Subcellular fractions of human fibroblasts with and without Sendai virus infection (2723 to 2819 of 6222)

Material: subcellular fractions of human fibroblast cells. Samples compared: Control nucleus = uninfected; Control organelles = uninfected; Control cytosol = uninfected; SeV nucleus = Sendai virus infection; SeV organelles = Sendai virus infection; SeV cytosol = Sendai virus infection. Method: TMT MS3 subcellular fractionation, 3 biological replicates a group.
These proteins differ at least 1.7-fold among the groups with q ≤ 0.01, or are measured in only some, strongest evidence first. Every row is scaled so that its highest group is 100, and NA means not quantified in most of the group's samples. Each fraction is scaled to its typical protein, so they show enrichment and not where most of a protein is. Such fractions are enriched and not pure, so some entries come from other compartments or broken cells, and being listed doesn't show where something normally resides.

- PYCR2, Pyrroline-5-carboxylate reductase 2 [Q96C36]; Control nucleus = 88, Control organelles = 100, Control cytosol = 24, SeV nucleus = 84, SeV organelles = 92, SeV cytosol = 24
- FCHSD1, F-BAR and double SH3 domains protein 1 [Q86WN1]; Control nucleus = 24, Control organelles = 28, Control cytosol = 95, SeV nucleus = 25, SeV organelles = 31, SeV cytosol = 100
- KPNA2, Importin subunit alpha-1 [P52292]; Control nucleus = 28, Control organelles = 24, Control cytosol = 100, SeV nucleus = 29, SeV organelles = 27, SeV cytosol = 99
- ARID5B, AT-rich interactive domain-containing protein 5B [Q14865]; Control nucleus = 100, Control organelles = 24, Control cytosol = 35, SeV nucleus = 90, SeV organelles = 22, SeV cytosol = 32
- ETS1, Protein C-ets-1 [P14921]; Control nucleus = 69, Control organelles = 20, Control cytosol = 74, SeV nucleus = 65, SeV organelles = 26, SeV cytosol = 100
- PDE12, 2',5'-phosphodiesterase 12 [Q6L8Q7]; Control nucleus = 32, Control organelles = 27, Control cytosol = 100, SeV nucleus = 30, SeV organelles = 28, SeV cytosol = 100
- TIMM50, Mitochondrial import inner membrane translocase subunit TIM50 [Q3ZCQ8]; Control nucleus = 75, Control organelles = 100, Control cytosol = 21, SeV nucleus = 78, SeV organelles = 78, SeV cytosol = 22
- API5, Apoptosis inhibitor 5 [Q9BZZ5]; Control nucleus = 100, Control organelles = 26, Control cytosol = 24, SeV nucleus = 97, SeV organelles = 20, SeV cytosol = 24
- TIMP3, Metalloproteinase inhibitor 3 [P35625]; Control nucleus = 30, Control organelles = 69, Control cytosol = 23, SeV nucleus = 29, SeV organelles = 100, SeV cytosol = 37
- USP36, Ubiquitin carboxyl-terminal hydrolase 36 [Q9P275]; Control nucleus = 100, Control organelles = 24, Control cytosol = 22, SeV nucleus = 88, SeV organelles = 25, SeV cytosol = 22
- ZFC3H1, Zinc finger C3H1 domain-containing protein [O60293]; Control nucleus = 100, Control organelles = 28, Control cytosol = 30, SeV nucleus = 97, SeV organelles = 26, SeV cytosol = 27
- ARSB, Arylsulfatase B [P15848]; Control nucleus = 37, Control organelles = 100, Control cytosol = 27, SeV nucleus = 35, SeV organelles = 89, SeV cytosol = 29
- RDH11, Retinol dehydrogenase 11 [Q8TC12]; Control nucleus = 73, Control organelles = 100, Control cytosol = 23, SeV nucleus = 67, SeV organelles = 94, SeV cytosol = 26
- CLTA, Clathrin light chain A [P09496]; Control nucleus = 25, Control organelles = 33, Control cytosol = 100, SeV nucleus = 26, SeV organelles = 30, SeV cytosol = 96
- PRDX2, Peroxiredoxin-2 [P32119]; Control nucleus = 25, Control organelles = 23, Control cytosol = 100, SeV nucleus = 27, SeV organelles = 32, SeV cytosol = 96
- SHC1, SHC-transforming protein 1 [P29353]; Control nucleus = 27, Control organelles = 43, Control cytosol = 96, SeV nucleus = 26, SeV organelles = 46, SeV cytosol = 100
- SAR1A, Small COPII coat GTPase SAR1A [Q9NR31]; Control nucleus = 22, Control organelles = 43, Control cytosol = 100, SeV nucleus = 25, SeV organelles = 49, SeV cytosol = 95
- VPS37A, Vacuolar protein sorting-associated protein 37A [Q8NEZ2]; Control nucleus = 22, Control organelles = 38, Control cytosol = 100, SeV nucleus = 21, SeV organelles = 35, SeV cytosol = 97
- MRPS31, Small ribosomal subunit protein mS31 [Q92665]; Control nucleus = 81, Control organelles = 100, Control cytosol = 23, SeV nucleus = 69, SeV organelles = 86, SeV cytosol = 24
- RSRC2, Arginine/serine-rich coiled-coil protein 2 [Q7L4I2]; Control nucleus = 95, Control organelles = 21, Control cytosol = 23, SeV nucleus = 100, SeV organelles = 22, SeV cytosol = 22
- ARID1B, AT-rich interactive domain-containing protein 1B [Q8NFD5]; Control nucleus = 100, Control organelles = 30, Control cytosol = 22, SeV nucleus = 83, SeV organelles = 22, SeV cytosol = 20
- MOCOS, Molybdenum cofactor sulfurase [Q96EN8]; Control nucleus = 13, Control organelles = 19, Control cytosol = 95, SeV nucleus = 13, SeV organelles = 21, SeV cytosol = 100
- TTC39C, Tetratricopeptide repeat protein 39C [Q8N584]; Control nucleus = 20, Control organelles = 48, Control cytosol = 96, SeV nucleus = 23, SeV organelles = 46, SeV cytosol = 100
- RNGTT, mRNA-capping enzyme [O60942]; Control nucleus = 95, Control organelles = 26, Control cytosol = 38, SeV nucleus = 100, SeV organelles = 25, SeV cytosol = 41
- USP32, Ubiquitin carboxyl-terminal hydrolase 32 [Q8NFA0]; Control nucleus = 23, Control organelles = 30, Control cytosol = 100, SeV nucleus = 25, SeV organelles = 38, SeV cytosol = 88
- MVK, Mevalonate kinase [Q03426]; Control nucleus = 12, Control organelles = 14, Control cytosol = 100, SeV nucleus = 13, SeV organelles = 14, SeV cytosol = 93
- SCFD1, Sec1 family domain-containing protein 1 [Q8WVM8]; Control nucleus = 52, Control organelles = 100, Control cytosol = 31, SeV nucleus = 51, SeV organelles = 96, SeV cytosol = 28
- UBE4A, Ubiquitin conjugation factor E4 A [Q14139]; Control nucleus = 28, Control organelles = 38, Control cytosol = 98, SeV nucleus = 30, SeV organelles = 36, SeV cytosol = 100
- ZC3HAV1L, Zinc finger CCCH-type antiviral protein 1-like [Q96H79]; Control nucleus = 27, Control organelles = 42, Control cytosol = 99, SeV nucleus = 25, SeV organelles = 36, SeV cytosol = 100
- MED12, Mediator of RNA polymerase II transcription subunit 12 [Q93074]; Control nucleus = 100, Control organelles = 33, Control cytosol = 27, SeV nucleus = 87, SeV organelles = 29, SeV cytosol = 27
- SNRPF, Small nuclear ribonucleoprotein F [P62306]; Control nucleus = 100, Control organelles = 24, Control cytosol = 31, SeV nucleus = 94, SeV organelles = 22, SeV cytosol = 28
- CNN2, Calponin-2 [Q99439]; Control nucleus = 51, Control organelles = 29, Control cytosol = 100, SeV nucleus = 49, SeV organelles = 33, SeV cytosol = 91
- PARG, Poly(ADP-ribose) glycohydrolase [Q86W56]; Control nucleus = 40, Control organelles = 26, Control cytosol = 94, SeV nucleus = 35, SeV organelles = 31, SeV cytosol = 100
- CTIF, CBP80/20-dependent translation initiation factor [O43310]; Control nucleus = 28, Control organelles = 35, Control cytosol = 100, SeV nucleus = 28, SeV organelles = 40, SeV cytosol = 98
- TCERG1, Transcription elongation regulator 1 [O14776]; Control nucleus = 98, Control organelles = 24, Control cytosol = 22, SeV nucleus = 100, SeV organelles = 20, SeV cytosol = 22
- NUP133, Nuclear pore complex protein Nup133 [Q8WUM0]; Control nucleus = 92, Control organelles = 28, Control cytosol = 33, SeV nucleus = 100, SeV organelles = 24, SeV cytosol = 31
- H3-3A, Histone H3.3 [P84243]; Control nucleus = 98, Control organelles = 20, Control cytosol = 22, SeV nucleus = 100, SeV organelles = 17, SeV cytosol = 30
- EPS8L2, Epidermal growth factor receptor kinase substrate 8-like protein 2 [Q9H6S3]; Control nucleus = 26, Control organelles = 44, Control cytosol = 98, SeV nucleus = 27, SeV organelles = 46, SeV cytosol = 100
- ASF1B, Histone chaperone ASF1B [Q9NVP2]; Control nucleus = 46, Control organelles = 18, Control cytosol = 88, SeV nucleus = 39, SeV organelles = 22, SeV cytosol = 100
- TK1, Thymidine kinase, cytosolic [P04183]; Control nucleus = 24, Control organelles = 60, Control cytosol = 100, SeV nucleus = 33, SeV organelles = 88, SeV cytosol = 88
- TRA2A, Transformer-2 protein homolog alpha [Q13595]; Control nucleus = 100, Control organelles = 19, Control cytosol = 20, SeV nucleus = 91, SeV organelles = 20, SeV cytosol = 20
- PRNP, Major prion protein [P04156]; Control nucleus = 40, Control organelles = 100, Control cytosol = 19, SeV nucleus = 35, SeV organelles = 91, SeV cytosol = 16
- BOD1L1, Biorientation of chromosomes in cell division protein 1-like 1 [Q8NFC6]; Control nucleus = 100, Control organelles = 24, Control cytosol = 31, SeV nucleus = 94, SeV organelles = 20, SeV cytosol = 27
- TRRAP, Transformation/transcription domain-associated protein [Q9Y4A5]; Control nucleus = 99, Control organelles = 33, Control cytosol = 27, SeV nucleus = 100, SeV organelles = 23, SeV cytosol = 27
- MRPL12, Large ribosomal subunit protein bL12m [P52815]; Control nucleus = 67, Control organelles = 100, Control cytosol = 20, SeV nucleus = 62, SeV organelles = 90, SeV cytosol = 21
- ALG11, GDP-Man:Man(3)GlcNAc(2)-PP-Dol alpha-1,2-mannosyltransferase [Q2TAA5]; Control nucleus = 64, Control organelles = 100, Control cytosol = 27, SeV nucleus = 62, SeV organelles = 96, SeV cytosol = 20
- WFS1, Wolframin [O76024]; Control nucleus = 62, Control organelles = 100, Control cytosol = 25, SeV nucleus = 61, SeV organelles = 95, SeV cytosol = 27
- DNAL1, Dynein axonemal light chain 1 [Q4LDG9]; Control nucleus = 19, Control organelles = 18, Control cytosol = 100, SeV nucleus = 19, SeV organelles = 24, SeV cytosol = 84
- LNPEP, Leucyl-cystinyl aminopeptidase [Q9UIQ6]; Control nucleus = 30, Control organelles = 100, Control cytosol = 25, SeV nucleus = 30, SeV organelles = 95, SeV cytosol = 26
- QTRT1, Queuine tRNA-ribosyltransferase catalytic subunit 1 [Q9BXR0]; Control nucleus = 26, Control organelles = 23, Control cytosol = 81, SeV nucleus = 25, SeV organelles = 23, SeV cytosol = 100
- NUP98, Nuclear pore complex protein Nup98-Nup96 [P52948]; Control nucleus = 89, Control organelles = 31, Control cytosol = 32, SeV nucleus = 100, SeV organelles = 29, SeV cytosol = 27
- SEL1L, Protein sel-1 homolog 1 [Q9UBV2]; Control nucleus = 73, Control organelles = 100, Control cytosol = 28, SeV nucleus = 74, SeV organelles = 93, SeV cytosol = 27
- HACE1, E3 ubiquitin-protein ligase HACE1 [Q8IYU2]; Control nucleus = 18, Control organelles = 24, Control cytosol = 100, SeV nucleus = 16, SeV organelles = 31, SeV cytosol = 97
- CENPN, Centromere protein N [Q96H22]; Control nucleus = 93, Control organelles = 22, Control cytosol = 18, SeV nucleus = 100, SeV organelles = 16, SeV cytosol = 17
- RPS6KB1, Ribosomal protein S6 kinase beta-1 [P23443]; Control nucleus = 24, Control organelles = 31, Control cytosol = 95, SeV nucleus = 23, SeV organelles = 29, SeV cytosol = 100
- APOL2, Apolipoprotein L2 [Q9BQE5]; Control nucleus = 38, Control organelles = 56, Control cytosol = 22, SeV nucleus = 74, SeV organelles = 100, SeV cytosol = 35
- NAXD, ATP-dependent (S)-NAD(P)H-hydrate dehydratase [Q8IW45]; Control nucleus = 34, Control organelles = 25, Control cytosol = 97, SeV nucleus = 31, SeV organelles = 23, SeV cytosol = 100
- ADCY3, Adenylate cyclase type 3 [O60266]; Control nucleus = 65, Control organelles = 99, Control cytosol = 24, SeV nucleus = 60, SeV organelles = 100, SeV cytosol = 28
- GUSB, Beta-glucuronidase [P08236]; Control nucleus = 44, Control organelles = 100, Control cytosol = 22, SeV nucleus = 46, SeV organelles = 96, SeV cytosol = 25
- TSN, Translin [Q15631]; Control nucleus = 24, Control organelles = 23, Control cytosol = 80, SeV nucleus = 25, SeV organelles = 22, SeV cytosol = 100
- ANXA7, Annexin A7 [P20073]; Control nucleus = 20, Control organelles = 36, Control cytosol = 90, SeV nucleus = 20, SeV organelles = 37, SeV cytosol = 100
- FOXK1, Forkhead box protein K1 [P85037]; Control nucleus = 98, Control organelles = 25, Control cytosol = 39, SeV nucleus = 100, SeV organelles = 24, SeV cytosol = 47
- PHACTR2, Phosphatase and actin regulator 2 [O75167]; Control nucleus = 23, Control organelles = 39, Control cytosol = 93, SeV nucleus = 23, SeV organelles = 45, SeV cytosol = 100
- CSNK2B, Casein kinase II subunit beta [P67870]; Control nucleus = 51, Control organelles = 27, Control cytosol = 99, SeV nucleus = 52, SeV organelles = 28, SeV cytosol = 100
- YJU2, Splicing factor YJU2 [Q9BW85]; Control nucleus = 89, Control organelles = 26, Control cytosol = 89, SeV nucleus = 76, SeV organelles = 23, SeV cytosol = 100
- CC2D1B, Coiled-coil and C2 domain-containing protein 1B [Q5T0F9]; Control nucleus = 27, Control organelles = 35, Control cytosol = 95, SeV nucleus = 27, SeV organelles = 38, SeV cytosol = 100
- PRKAB2, 5'-AMP-activated protein kinase subunit beta-2 [O43741]; Control nucleus = 19, Control organelles = 28, Control cytosol = 100, SeV nucleus = 21, SeV organelles = 36, SeV cytosol = 99
- COL5A2, Collagen alpha-2(V) chain [P05997]; Control nucleus = 72, Control organelles = 100, Control cytosol = 31, SeV nucleus = 77, SeV organelles = 93, SeV cytosol = 30
- ARL2, ADP-ribosylation factor-like protein 2 [P36404]; Control nucleus = 23, Control organelles = 38, Control cytosol = 100, SeV nucleus = 24, SeV organelles = 37, SeV cytosol = 93
- HGS, Hepatocyte growth factor-regulated tyrosine kinase substrate [O14964]; Control nucleus = 29, Control organelles = 57, Control cytosol = 100, SeV nucleus = 27, SeV organelles = 65, SeV cytosol = 92
- AK3, GTP:AMP phosphotransferase AK3, mitochondrial [Q9UIJ7]; Control nucleus = 79, Control organelles = 100, Control cytosol = 30, SeV nucleus = 68, SeV organelles = 87, SeV cytosol = 28
- CNBP, CCHC-type zinc finger nucleic acid binding protein [P62633]; Control nucleus = 20, Control organelles = 18, Control cytosol = 100, SeV nucleus = 19, SeV organelles = 23, SeV cytosol = 84
- SETD1A, Histone-lysine N-methyltransferase SETD1A [O15047]; Control nucleus = 100, Control organelles = 23, Control cytosol = 28, SeV nucleus = 95, SeV organelles = 21, SeV cytosol = 30
- ITPR3, Inositol 1,4,5-trisphosphate-gated calcium channel ITPR3 [Q14573]; Control nucleus = 93, Control organelles = 84, Control cytosol = 32, SeV nucleus = 100, SeV organelles = 78, SeV cytosol = 26
- LGALS8, Galectin-8 [O00214]; Control nucleus = 45, Control organelles = 100, Control cytosol = 26, SeV nucleus = 42, SeV organelles = 86, SeV cytosol = 26
- GALNT7, N-acetylgalactosaminyltransferase 7 [Q86SF2]; Control nucleus = 43, Control organelles = 97, Control cytosol = 17, SeV nucleus = 44, SeV organelles = 100, SeV cytosol = 25
- C1GALT1, Glycoprotein-N-acetylgalactosamine 3-beta-galactosyltransferase 1 [Q9NS00]; Control nucleus = 35, Control organelles = 100, Control cytosol = 16, SeV nucleus = 36, SeV organelles = 86, SeV cytosol = 17
- NDUFS3, NADH dehydrogenase [ubiquinone] iron-sulfur protein 3, mitochondrial [O75489]; Control nucleus = 70, Control organelles = 100, Control cytosol = 26, SeV nucleus = 68, SeV organelles = 94, SeV cytosol = 28
- DCTN6, Dynactin subunit 6 [O00399]; Control nucleus = 18, Control organelles = 29, Control cytosol = 100, SeV nucleus = 17, SeV organelles = 29, SeV cytosol = 91
- ELL2, RNA polymerase II elongation factor ELL2 [O00472]; Control nucleus = 100, Control organelles = 32, Control cytosol = 24, SeV nucleus = 95, SeV organelles = 22, SeV cytosol = 22
- LRRC8C, Volume-regulated anion channel subunit LRRC8C [Q8TDW0]; Control nucleus = 69, Control organelles = 100, Control cytosol = 21, SeV nucleus = 64, SeV organelles = 91, SeV cytosol = 22
- PTGS1, Prostaglandin G/H synthase 1 [P23219]; Control nucleus = 98, Control organelles = 85, Control cytosol = 22, SeV nucleus = 100, SeV organelles = 91, SeV cytosol = 22
- TGS1, Trimethylguanosine synthase [Q96RS0]; Control nucleus = 22, Control organelles = 23, Control cytosol = 86, SeV nucleus = 19, SeV organelles = 19, SeV cytosol = 100
- HTRA1, Serine protease HTRA1 [Q92743]; Control nucleus = 18, Control organelles = 72, Control cytosol = 36, SeV nucleus = 20, SeV organelles = 100, SeV cytosol = 40
- EXT1, Exostosin-1 [Q16394]; Control nucleus = 49, Control organelles = 100, Control cytosol = 27, SeV nucleus = 47, SeV organelles = 94, SeV cytosol = 25
- BID, BH3-interacting domain death agonist [P55957]; Control nucleus = 21, Control organelles = 32, Control cytosol = 99, SeV nucleus = 23, SeV organelles = 37, SeV cytosol = 100
- GOLM2, Protein GOLM2 [Q6P4E1]; Control nucleus = 42, Control organelles = 100, Control cytosol = 26, SeV nucleus = 41, SeV organelles = 100, SeV cytosol = 24
- FBXO38, F-box only protein 38 [Q6PIJ6]; Control nucleus = 95, Control organelles = 29, Control cytosol = 47, SeV nucleus = 100, SeV organelles = 23, SeV cytosol = 45
- MSH3, DNA mismatch repair protein Msh3 [P20585]; Control nucleus = 92, Control organelles = 24, Control cytosol = 30, SeV nucleus = 100, SeV organelles = 21, SeV cytosol = 30
- MOSPD2, Motile sperm domain-containing protein 2 [Q8NHP6]; Control nucleus = 73, Control organelles = 100, Control cytosol = 29, SeV nucleus = 64, SeV organelles = 93, SeV cytosol = 26
- LPAR1, Lysophosphatidic acid receptor 1 [Q92633]; Control nucleus = 46, Control organelles = 100, Control cytosol = 22, SeV nucleus = 47, SeV organelles = 89, SeV cytosol = 22
- CHID1, Chitinase domain-containing protein 1 [Q9BWS9]; Control nucleus = 83, Control organelles = 100, Control cytosol = 25, SeV nucleus = 82, SeV organelles = 91, SeV cytosol = 23
- ITGA5, Integrin alpha-5 [P08648]; Control nucleus = 79, Control organelles = 74, Control cytosol = 21, SeV nucleus = 91, SeV organelles = 100, SeV cytosol = 23
- ACSL4, Long-chain-fatty-acid--CoA ligase 4 [O60488]; Control nucleus = 62, Control organelles = 100, Control cytosol = 32, SeV nucleus = 60, SeV organelles = 98, SeV cytosol = 32
- SAR1B, Small COPII coat GTPase SAR1B [Q9Y6B6]; Control nucleus = 27, Control organelles = 42, Control cytosol = 100, SeV nucleus = 25, SeV organelles = 48, SeV cytosol = 98
- MRRF, Ribosome-recycling factor, mitochondrial [Q96E11]; Control nucleus = 77, Control organelles = 100, Control cytosol = 20, SeV nucleus = 73, SeV organelles = 84, SeV cytosol = 17
- PNPLA6, Patatin-like phospholipase domain-containing protein 6 [Q8IY17]; Control nucleus = 76, Control organelles = 100, Control cytosol = 32, SeV nucleus = 76, SeV organelles = 97, SeV cytosol = 29